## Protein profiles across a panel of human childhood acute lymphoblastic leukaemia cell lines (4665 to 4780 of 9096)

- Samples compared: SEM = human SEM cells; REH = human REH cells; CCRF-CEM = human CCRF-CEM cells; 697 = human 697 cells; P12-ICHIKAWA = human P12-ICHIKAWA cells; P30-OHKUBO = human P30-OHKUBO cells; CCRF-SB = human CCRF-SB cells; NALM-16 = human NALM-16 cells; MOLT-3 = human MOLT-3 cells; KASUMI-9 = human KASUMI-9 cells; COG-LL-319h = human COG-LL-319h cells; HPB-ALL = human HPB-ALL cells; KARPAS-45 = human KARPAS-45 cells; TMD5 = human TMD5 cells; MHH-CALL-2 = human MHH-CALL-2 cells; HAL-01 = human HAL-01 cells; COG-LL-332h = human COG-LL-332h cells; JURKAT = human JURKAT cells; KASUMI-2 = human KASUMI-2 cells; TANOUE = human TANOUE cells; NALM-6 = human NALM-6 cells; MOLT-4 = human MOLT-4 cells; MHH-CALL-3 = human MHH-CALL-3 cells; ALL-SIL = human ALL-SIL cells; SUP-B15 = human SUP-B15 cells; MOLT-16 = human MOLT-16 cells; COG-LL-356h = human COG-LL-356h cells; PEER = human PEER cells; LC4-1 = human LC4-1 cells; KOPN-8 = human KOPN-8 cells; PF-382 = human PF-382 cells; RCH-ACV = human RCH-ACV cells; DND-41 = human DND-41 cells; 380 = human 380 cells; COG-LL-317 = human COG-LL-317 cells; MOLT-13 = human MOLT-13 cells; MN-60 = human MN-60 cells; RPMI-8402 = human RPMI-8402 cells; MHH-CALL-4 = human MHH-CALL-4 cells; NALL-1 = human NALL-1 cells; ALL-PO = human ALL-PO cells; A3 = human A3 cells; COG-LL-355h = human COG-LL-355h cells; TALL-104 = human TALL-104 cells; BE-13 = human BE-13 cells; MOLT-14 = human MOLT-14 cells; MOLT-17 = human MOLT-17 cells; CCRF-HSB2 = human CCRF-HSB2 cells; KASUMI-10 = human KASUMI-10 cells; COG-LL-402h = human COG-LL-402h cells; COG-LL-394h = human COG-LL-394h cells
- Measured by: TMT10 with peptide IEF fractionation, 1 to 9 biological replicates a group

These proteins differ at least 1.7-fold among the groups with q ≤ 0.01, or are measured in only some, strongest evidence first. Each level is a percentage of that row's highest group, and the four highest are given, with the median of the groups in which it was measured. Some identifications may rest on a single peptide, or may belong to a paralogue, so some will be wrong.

{"symbol": "RNF216", "description": "E3 ubiquitin-protein ligase RNF216", "levels": "PEER (100), A3 (91), ALL-PO (86), DND-41 (77), median of 51 (60)"}
{"symbol": "RAD18", "description": "E3 ubiquitin-protein ligase RAD18", "levels": "RPMI-8402 (100), PEER (92), DND-41 (88), MOLT-4 (87), median of 51 (61)"}
{"symbol": "GDAP2", "description": "Ganglioside-induced differentiation-associated protein 2", "levels": "KASUMI-10 (100), MOLT-13 (99), TALL-104 (97), ALL-PO (96), median of 51 (77)"}
{"symbol": "STK11", "description": "Serine/threonine-protein kinase STK11", "levels": "ALL-PO (100), COG-LL-355h (94), CCRF-HSB2 (88), RPMI-8402 (87), median of 51 (71)"}
{"symbol": "ARFRP1", "description": "ADP-ribosylation factor-related protein 1", "levels": "CCRF-CEM (100), MOLT-4 (87), MOLT-3 (76), RPMI-8402 (73), median of 51 (59)"}
{"symbol": "CBR4", "description": "3-oxoacyl-[acyl-carrier-protein] reductase", "levels": "MOLT-14 (100), LC4-1 (94), MOLT-13 (92), RPMI-8402 (91), median of 51 (68)"}
{"symbol": "FANCE", "description": "FA complementation group E", "levels": "PEER (100), ALL-PO (90), 697 (90), SEM (88), median of 51 (65)"}
{"symbol": "NT5M", "description": "5'(3')-deoxyribonucleotidase, mitochondrial", "levels": "MOLT-13 (100), COG-LL-317 (83), MOLT-14 (79), JURKAT (79), median of 51 (42)"}
{"symbol": "MTHFD2", "description": "Bifunctional methylenetetrahydrofolate dehydrogenase/cyclohydrolase, mitochondrial", "levels": "NALM-6 (100), 697 (90), MOLT-16 (78), COG-LL-356h (77), median of 51 (60)"}
{"symbol": "PDCD11", "description": "Protein RRP5 homolog", "levels": "MN-60 (100), TANOUE (92), ALL-PO (90), 697 (87), median of 51 (62)"}
{"symbol": "SMAD2", "description": "Mothers against decapentaplegic homolog 2", "levels": "NALM-16 (100), TMD5 (93), COG-LL-394h (86), MHH-CALL-2 (83), median of 51 (50)"}
{"symbol": "MTDH", "description": "Protein LYRIC", "levels": "SUP-B15 (100), COG-LL-356h (85), RCH-ACV (84), 697 (83), median of 51 (67)"}
{"symbol": "GLI4", "description": "Zinc finger protein GLI4", "levels": "HPB-ALL (100), MOLT-3 (89), SUP-B15 (89), DND-41 (87), median of 51 (58)"}
{"symbol": "SEC23B", "description": "Protein transport protein Sec23B", "levels": "CCRF-SB (100), TANOUE (93), COG-LL-356h (92), BE-13 (83), median of 51 (64)"}
{"symbol": "NGLY1", "description": "Peptide-N(4)-(N-acetyl-beta-glucosaminyl)asparagine amidase", "levels": "COG-LL-394h (100), REH (96), BE-13 (93), P12-ICHIKAWA (89), median of 51 (63)"}
{"symbol": "PHF10", "description": "PHD finger protein 10", "levels": "HPB-ALL (100), DND-41 (79), ALL-SIL (76), P30-OHKUBO (73), median of 51 (64)"}
{"symbol": "ACTR3B", "description": "Actin-related protein 3B", "levels": "TMD5 (100), COG-LL-356h (93), LC4-1 (91), KASUMI-2 (88), median of 51 (58)"}
{"symbol": "CDT1", "description": "DNA replication factor Cdt1", "levels": "KARPAS-45 (100), COG-LL-394h (86), A3 (85), MOLT-3 (82), median of 51 (57)"}
{"symbol": "AC020909.1", "description": "novel protein", "levels": "380 (100), KOPN-8 (85), MN-60 (67), KASUMI-10 (54), median of 37 (20)"}
{"symbol": "NLRP11", "description": "NACHT, LRR and PYD domains-containing protein 11", "levels": "TANOUE (100), MN-60 (83), 380 (13), NALL-1 (11), median of 16 (7)"}
{"symbol": "CNP", "description": "2',3'-cyclic-nucleotide 3'-phosphodiesterase", "levels": "COG-LL-394h (100), COG-LL-355h (81), COG-LL-402h (79), KASUMI-10 (76), median of 51 (63)"}
{"symbol": "ANKRD13A", "description": "Ankyrin repeat domain-containing protein 13A", "levels": "MN-60 (100), COG-LL-356h (97), COG-LL-394h (93), 380 (90), median of 51 (70)"}
{"symbol": "PCDHGA11", "description": "Protocadherin gamma-A11", "levels": "REH (100), COG-LL-355h (61), HPB-ALL (50), HAL-01 (44), median of 18 (19)"}
{"symbol": "MAN1C1", "description": "Mannosyl-oligosaccharide 1,2-alpha-mannosidase IC", "levels": "KOPN-8 (100), MHH-CALL-2 (81), ALL-PO (64), SUP-B15 (57), median of 27 (21)"}
{"symbol": "SMPD3", "description": "Sphingomyelin phosphodiesterase 3", "levels": "DND-41 (100), ALL-SIL (97), KASUMI-10 (85), KARPAS-45 (78), median of 50 (17)"}
{"symbol": "ELP1", "description": "Elongator complex protein 1", "levels": "KARPAS-45 (100), MN-60 (100), TANOUE (99), JURKAT (96), median of 51 (77)"}
{"symbol": "LY6H", "description": "Lymphocyte antigen 6H", "levels": "MOLT-3 (100), MOLT-13 (97), COG-LL-402h (71), CCRF-CEM (50), median of 22 (6)"}
{"symbol": "SLC39A8", "description": "solute carrier family 39 member 8", "levels": "COG-LL-332h (100), COG-LL-317 (96), PEER (79), CCRF-CEM (72), median of 51 (49)"}
{"symbol": "HSF1", "description": "Heat shock factor protein 1", "levels": "SUP-B15 (100), HPB-ALL (89), ALL-SIL (83), KARPAS-45 (81), median of 51 (68)"}
{"symbol": "GMPR", "description": "GMP reductase 1", "levels": "COG-LL-356h (100), A3 (24), MOLT-17 (16), CCRF-SB (16), median of 51 (8)"}
{"symbol": "RNFT2", "description": "E3 ubiquitin-protein ligase RNFT2", "levels": "COG-LL-317 (100), A3 (97), MOLT-3 (85), MOLT-13 (84), median of 51 (56)"}
{"symbol": "SEMA3A", "description": "Semaphorin-3A", "levels": "SEM (100), 697 (65), CCRF-CEM (35), MOLT-3 (33), median of 49 (18)"}
{"symbol": "SIX6", "description": "Homeobox protein SIX6", "levels": "A3 (100), JURKAT (83), MOLT-4 (55), PF-382 (44), median of 28 (8)"}
{"symbol": "ASB7", "description": "Ankyrin repeat and SOCS box protein 7", "levels": "HPB-ALL (100), ALL-PO (82), REH (68), TANOUE (66), median of 51 (49)"}
{"symbol": "CMPK1", "description": "UMP-CMP kinase", "levels": "ALL-PO (100), NALL-1 (98), COG-LL-394h (98), TALL-104 (94), median of 51 (70)"}
{"symbol": "LGALS9C", "description": "galectin 9C", "levels": "TALL-104 (100), CCRF-SB (23), COG-LL-332h (20), PEER (18), median of 33 (12)"}
{"symbol": "DCAF12", "description": "DDB1- and CUL4-associated factor 12", "levels": "KOPN-8 (100), REH (91), JURKAT (91), RCH-ACV (90), median of 51 (60)"}
{"symbol": "ABCC5", "description": "ATP-binding cassette sub-family C member 5", "levels": "COG-LL-355h (100), TALL-104 (99), PF-382 (96), P30-OHKUBO (91), median of 51 (63)"}
{"symbol": "INPP5B", "description": "inositol polyphosphate-5-phosphatase B", "levels": "COG-LL-356h (100), CCRF-SB (100), TALL-104 (95), P30-OHKUBO (94), median of 51 (71)"}
{"symbol": "ILVBL", "description": "2-hydroxyacyl-CoA lyase 2", "levels": "COG-LL-394h (100), BE-13 (95), PEER (93), TANOUE (89), median of 51 (65)"}
{"symbol": "SSBP4", "description": "Single-stranded DNA-binding protein 4", "levels": "CCRF-HSB2 (100), ALL-PO (77), P12-ICHIKAWA (64), MOLT-16 (58), median of 42 (19)"}
{"symbol": "PIK3R2", "description": "Phosphatidylinositol 3-kinase regulatory subunit beta", "levels": "RPMI-8402 (100), ALL-SIL (87), MHH-CALL-4 (79), CCRF-SB (75), median of 51 (59)"}
{"symbol": "MCF2L", "description": "Guanine nucleotide exchange factor DBS", "levels": "SUP-B15 (100), COG-LL-332h (67), MOLT-3 (57), TMD5 (42), median of 47 (18)"}
{"symbol": "ZNF669", "description": "Zinc finger protein 669", "levels": "697 (100), COG-LL-402h (96), KASUMI-2 (92), SUP-B15 (88), median of 51 (64)"}
{"symbol": "PGBD1", "description": "PiggyBac transposable element-derived protein 1", "levels": "BE-13 (100), REH (70), P30-OHKUBO (56), MOLT-14 (53), median of 47 (39)"}
{"symbol": "AMACR", "description": "Alpha-methylacyl-CoA racemase", "levels": "CCRF-CEM (100), A3 (94), COG-LL-317 (85), CCRF-SB (83), median of 51 (60)"}
{"symbol": "DYNC2I1", "description": "Cytoplasmic dynein 2 intermediate chain 1", "levels": "SEM (100), MHH-CALL-2 (92), P12-ICHIKAWA (82), MOLT-4 (81), median of 51 (62)"}
{"symbol": "PRMT3", "description": "Protein arginine N-methyltransferase 3", "levels": "BE-13 (100), 697 (97), TANOUE (96), NALL-1 (91), median of 51 (70)"}
{"symbol": "CYB5R3", "description": "cytochrome b5 reductase 3", "levels": "COG-LL-394h (100), ALL-PO (99), COG-LL-355h (96), MOLT-13 (94), median of 51 (63)"}
{"symbol": "SKA3", "description": "Spindle and kinetochore-associated protein 3", "levels": "MOLT-17 (100), JURKAT (96), TANOUE (85), NALL-1 (82), median of 51 (63)"}
{"symbol": "RBPMS", "description": "RNA-binding protein with multiple splicing", "levels": "CCRF-SB (100), SUP-B15 (76), COG-LL-356h (69), A3 (24), median of 41 (8)"}
{"symbol": "CENATAC", "description": "Centrosomal AT-AC splicing factor", "levels": "HPB-ALL (100), REH (94), KARPAS-45 (66), MOLT-17 (65), median of 51 (45)"}
{"symbol": "SMC3", "description": "Structural maintenance of chromosomes protein 3", "levels": "COG-LL-394h (100), 380 (90), HPB-ALL (90), NALL-1 (89), median of 51 (75)"}
{"symbol": "SNF8", "description": "Vacuolar-sorting protein SNF8", "levels": "TALL-104 (100), COG-LL-394h (89), KASUMI-10 (78), JURKAT (78), median of 51 (63)"}
{"symbol": "TMEM120B", "description": "Transmembrane protein 120B", "levels": "ALL-PO (100), NALM-6 (76), RPMI-8402 (67), JURKAT (66), median of 51 (52)"}
{"symbol": "AC234635.3", "description": "T cell receptor beta variable 4-3", "levels": "COG-LL-317 (100), CCRF-CEM (18), HAL-01 (9), TANOUE (8), median of 16 (6)"}
{"symbol": "ERG", "description": "ETS transcription factor ERG", "levels": "REH (100), RPMI-8402 (74), MHH-CALL-2 (72), NALL-1 (71), median of 49 (40)"}
{"symbol": "MT3", "description": "metallothionein 3", "levels": "KASUMI-2 (100), PF-382 (90), A3 (88), CCRF-CEM (50), median of 15 (12)"}
{"symbol": "MACROH2A1", "description": "Core histone macro-H2A.1", "levels": "COG-LL-394h (100), COG-LL-355h (96), MHH-CALL-4 (89), SUP-B15 (78), median of 51 (39)"}
{"symbol": "DNAJC7", "description": "DnaJ homolog subfamily C member 7", "levels": "TANOUE (100), KARPAS-45 (99), JURKAT (98), MN-60 (89), median of 51 (68)"}
{"symbol": "TM7SF3", "description": "Transmembrane 7 superfamily member 3", "levels": "TALL-104 (100), COG-LL-355h (86), MOLT-4 (78), MOLT-13 (69), median of 51 (45)"}
{"symbol": "ACAD8", "description": "Isobutyryl-CoA dehydrogenase, mitochondrial", "levels": "KASUMI-2 (100), COG-LL-402h (81), KASUMI-10 (79), TMD5 (75), median of 51 (48)"}
{"symbol": "ETFRF1", "description": "Electron transfer flavoprotein regulatory factor 1", "levels": "KASUMI-10 (100), A3 (73), ALL-PO (73), COG-LL-355h (63), median of 51 (38)"}
{"symbol": "B4GALT4", "description": "Beta-1,4-galactosyltransferase 4", "levels": "TANOUE (100), MOLT-16 (96), TALL-104 (95), PEER (86), median of 51 (53)"}
{"symbol": "EEF2K", "description": "Eukaryotic elongation factor 2 kinase", "levels": "MOLT-16 (100), MHH-CALL-3 (97), NALM-6 (96), ALL-PO (96), median of 51 (56)"}
{"symbol": "HPS5", "description": "BLOC-2 complex member HPS5", "levels": "COG-LL-356h (100), CCRF-SB (95), KASUMI-10 (94), COG-LL-402h (86), median of 51 (61)"}
{"symbol": "ZNF776", "description": "Zinc finger protein 776", "levels": "P12-ICHIKAWA (100), HPB-ALL (89), REH (88), COG-LL-402h (82), median of 51 (66)"}
{"symbol": "HNF4G", "description": "Hepatocyte nuclear factor 4-gamma", "levels": "SEM (100), MOLT-14 (63), COG-LL-356h (60), CCRF-SB (55), median of 32 (12)"}
{"symbol": "COQ8B", "description": "Atypical kinase COQ8B, mitochondrial", "levels": "COG-LL-402h (100), TALL-104 (98), MHH-CALL-2 (93), NALM-16 (89), median of 51 (61)"}
{"symbol": "SRXN1", "description": "Sulfiredoxin-1", "levels": "TANOUE (100), MN-60 (75), MHH-CALL-2 (67), A3 (62), median of 43 (16)"}
{"symbol": "USP42", "description": "Ubiquitin carboxyl-terminal hydrolase 42", "levels": "HPB-ALL (100), A3 (86), PEER (86), TANOUE (84), median of 51 (64)"}
{"symbol": "HPS3", "description": "BLOC-2 complex member HPS3", "levels": "KASUMI-10 (100), COG-LL-356h (93), MN-60 (92), MOLT-16 (90), median of 51 (72)"}
{"symbol": "CBL", "description": "E3 ubiquitin-protein ligase CBL", "levels": "COG-LL-317 (100), NALL-1 (97), CCRF-HSB2 (97), TALL-104 (96), median of 51 (68)"}
{"symbol": "LARP7", "description": "La ribonucleoprotein 7, transcriptional regulator", "levels": "COG-LL-394h (100), MN-60 (87), ALL-PO (87), MHH-CALL-4 (87), median of 51 (70)"}
{"symbol": "ACOT7", "description": "Cytosolic acyl coenzyme A thioester hydrolase", "levels": "KARPAS-45 (100), ALL-SIL (97), CCRF-HSB2 (87), DND-41 (86), median of 51 (60)"}
{"symbol": "SEC24C", "description": "Protein transport protein Sec24C", "levels": "CCRF-SB (100), PEER (95), TALL-104 (94), COG-LL-356h (88), median of 51 (68)"}
{"symbol": "KYAT3", "description": "Kynurenine--oxoglutarate transaminase 3", "levels": "TALL-104 (100), COG-LL-332h (83), MOLT-17 (78), MHH-CALL-4 (78), median of 51 (64)"}
{"symbol": "MIEF1", "description": "Mitochondrial dynamics protein MIEF1", "levels": "MN-60 (100), TANOUE (87), MOLT-14 (73), MOLT-13 (69), median of 51 (52)"}
{"symbol": "BNC2", "description": "basonuclin 2", "levels": "697 (100), ALL-PO (86), KARPAS-45 (68), CCRF-SB (52), median of 40 (15)"}
{"symbol": "ENKD1", "description": "Enkurin domain-containing protein 1", "levels": "MOLT-14 (100), MHH-CALL-3 (100), COG-LL-319h (98), RCH-ACV (94), median of 51 (57)"}
{"symbol": "PITRM1", "description": "Presequence protease, mitochondrial", "levels": "ALL-PO (100), KASUMI-10 (94), MN-60 (87), BE-13 (76), median of 51 (60)"}
{"symbol": "CENPQ", "description": "Centromere protein Q", "levels": "HPB-ALL (100), MHH-CALL-3 (78), MOLT-3 (73), DND-41 (73), median of 51 (56)"}
{"symbol": "CEP19", "description": "Centrosomal protein of 19 kDa", "levels": "380 (100), MHH-CALL-3 (89), COG-LL-317 (82), KASUMI-10 (71), median of 51 (48)"}
{"symbol": "ACAA1", "description": "3-ketoacyl-CoA thiolase, peroxisomal", "levels": "KASUMI-10 (100), PEER (86), MOLT-16 (83), MOLT-17 (82), median of 51 (57)"}
{"symbol": "LSM11", "description": "U7 snRNA-associated Sm-like protein LSm11", "levels": "DND-41 (100), HPB-ALL (90), MOLT-16 (76), JURKAT (76), median of 51 (52)"}
{"symbol": "GNB1L", "description": "Guanine nucleotide-binding protein subunit beta-like protein 1", "levels": "P12-ICHIKAWA (100), BE-13 (90), MOLT-3 (90), MOLT-14 (81), median of 51 (53)"}
{"symbol": "AUP1", "description": "Lipid droplet-regulating VLDL assembly factor AUP1", "levels": "TANOUE (100), SEM (77), CCRF-SB (73), ALL-PO (72), median of 51 (53)"}
{"symbol": "YTHDC1", "description": "YTH domain-containing protein 1", "levels": "KASUMI-10 (100), ALL-PO (90), COG-LL-355h (77), COG-LL-394h (73), median of 46 (24)"}
{"symbol": "SSTR2", "description": "Somatostatin receptor type 2", "levels": "COG-LL-356h (100), MHH-CALL-2 (19), LC4-1 (14), PEER (12), median of 13 (10)"}
{"symbol": "MGAT4B", "description": "Alpha-1,3-mannosyl-glycoprotein 4-beta-N-acetylglucosaminyltransferase B", "levels": "CCRF-HSB2 (100), MOLT-16 (79), TALL-104 (73), NALM-16 (73), median of 50 (40)"}
{"symbol": "MAPRE1", "description": "Microtubule-associated protein RP/EB family member 1", "levels": "DND-41 (100), PF-382 (99), P12-ICHIKAWA (97), MOLT-3 (94), median of 51 (70)"}
{"symbol": "ZNHIT2", "description": "Zinc finger HIT domain-containing protein 2", "levels": "ALL-PO (100), A3 (81), MOLT-4 (78), KARPAS-45 (78), median of 51 (55)"}
{"symbol": "RECQL", "description": "ATP-dependent DNA helicase Q1", "levels": "TALL-104 (100), COG-LL-402h (92), COG-LL-319h (91), KASUMI-10 (91), median of 51 (73)"}
{"symbol": "UAP1", "description": "UDP-N-acetylglucosamine pyrophosphorylase 1", "levels": "MN-60 (100), ALL-PO (38), 697 (25), RPMI-8402 (20), median of 29 (7)"}
{"symbol": "NIT2", "description": "Omega-amidase NIT2", "levels": "MN-60 (100), NALL-1 (91), COG-LL-356h (90), COG-LL-394h (87), median of 51 (59)"}
{"symbol": "MARK1", "description": "microtubule affinity regulating kinase 1", "levels": "NALM-16 (100), A3 (93), RCH-ACV (73), SEM (68), median of 49 (20)"}
{"symbol": "ZFYVE16", "description": "Zinc finger FYVE domain-containing protein 16", "levels": "SEM (100), SUP-B15 (97), NALM-6 (88), REH (80), median of 51 (68)"}
{"symbol": "ASH2L", "description": "Set1/Ash2 histone methyltransferase complex subunit ASH2", "levels": "RPMI-8402 (100), NALL-1 (77), COG-LL-394h (75), 380 (72), median of 51 (58)"}
{"symbol": "APAF1", "description": "Apoptotic protease-activating factor 1", "levels": "KASUMI-10 (100), COG-LL-355h (80), COG-LL-394h (70), MHH-CALL-4 (67), median of 51 (42)"}
{"symbol": "TMEM165", "description": "Putative divalent cation/proton antiporter TMEM165", "levels": "TANOUE (100), SUP-B15 (97), COG-LL-356h (91), RPMI-8402 (91), median of 51 (71)"}
{"symbol": "PPT2", "description": "Lysosomal thioesterase PPT2", "levels": "RPMI-8402 (100), SUP-B15 (90), MOLT-13 (90), DND-41 (88), median of 51 (56)"}
{"symbol": "HSD17B8", "description": "(3R)-3-hydroxyacyl-CoA dehydrogenase", "levels": "MOLT-14 (100), MOLT-13 (86), RPMI-8402 (83), CCRF-HSB2 (76), median of 51 (57)"}
{"symbol": "AFG3L2", "description": "Mitochondrial inner membrane m-AAA protease component AFG3L2", "levels": "MHH-CALL-2 (100), NALM-16 (96), LC4-1 (83), COG-LL-402h (82), median of 51 (62)"}
{"symbol": "MAPK3", "description": "Mitogen-activated protein kinase 3", "levels": "TALL-104 (100), COG-LL-394h (96), NALL-1 (93), COG-LL-332h (82), median of 51 (61)"}
{"symbol": "CAPZB", "description": "capping actin protein of muscle Z-line subunit beta", "levels": "TALL-104 (100), NALL-1 (62), COG-LL-356h (61), CCRF-HSB2 (61), median of 51 (49)"}
{"symbol": "CLTB", "description": "Clathrin light chain B", "levels": "COG-LL-394h (100), DND-41 (95), MHH-CALL-2 (84), TALL-104 (83), median of 51 (69)"}
{"symbol": "MACROD1", "description": "ADP-ribose glycohydrolase MACROD1", "levels": "ALL-PO (100), LC4-1 (80), NALL-1 (75), HAL-01 (72), median of 51 (52)"}
{"symbol": "MPND", "description": "MPN domain-containing protein", "levels": "KOPN-8 (100), KASUMI-10 (94), COG-LL-394h (88), 697 (86), median of 51 (60)"}
{"symbol": "HSCB", "description": "Iron-sulfur cluster co-chaperone protein HscB", "levels": "KASUMI-10 (100), MN-60 (93), COG-LL-356h (91), NALM-16 (83), median of 51 (60)"}
{"symbol": "PIP5K1C", "description": "Phosphatidylinositol 4-phosphate 5-kinase type-1 gamma", "levels": "TALL-104 (100), CCRF-SB (76), COG-LL-394h (64), COG-LL-355h (61), median of 51 (41)"}
{"symbol": "TCF20", "description": "Transcription factor 20", "levels": "P12-ICHIKAWA (100), CCRF-HSB2 (93), COG-LL-332h (85), COG-LL-317 (83), median of 51 (65)"}
{"symbol": "RELCH", "description": "RAB11-binding protein RELCH", "levels": "KASUMI-10 (100), MHH-CALL-2 (93), NALM-16 (90), TANOUE (88), median of 51 (67)"}
{"symbol": "UTP20", "description": "Small subunit processome component 20 homolog", "levels": "ALL-PO (100), MN-60 (96), TANOUE (95), BE-13 (88), median of 51 (64)"}
{"symbol": "TXNL1", "description": "Thioredoxin-like protein 1", "levels": "MHH-CALL-2 (100), NALM-16 (98), KARPAS-45 (78), REH (74), median of 51 (63)"}
{"symbol": "TMA16", "description": "Translation machinery-associated protein 16", "levels": "SEM (100), NALM-6 (95), MN-60 (92), MHH-CALL-3 (92), median of 51 (75)"}
{"symbol": "POC5", "description": "Centrosomal protein POC5", "levels": "JURKAT (100), MOLT-16 (98), A3 (98), COG-LL-332h (89), median of 51 (65)"}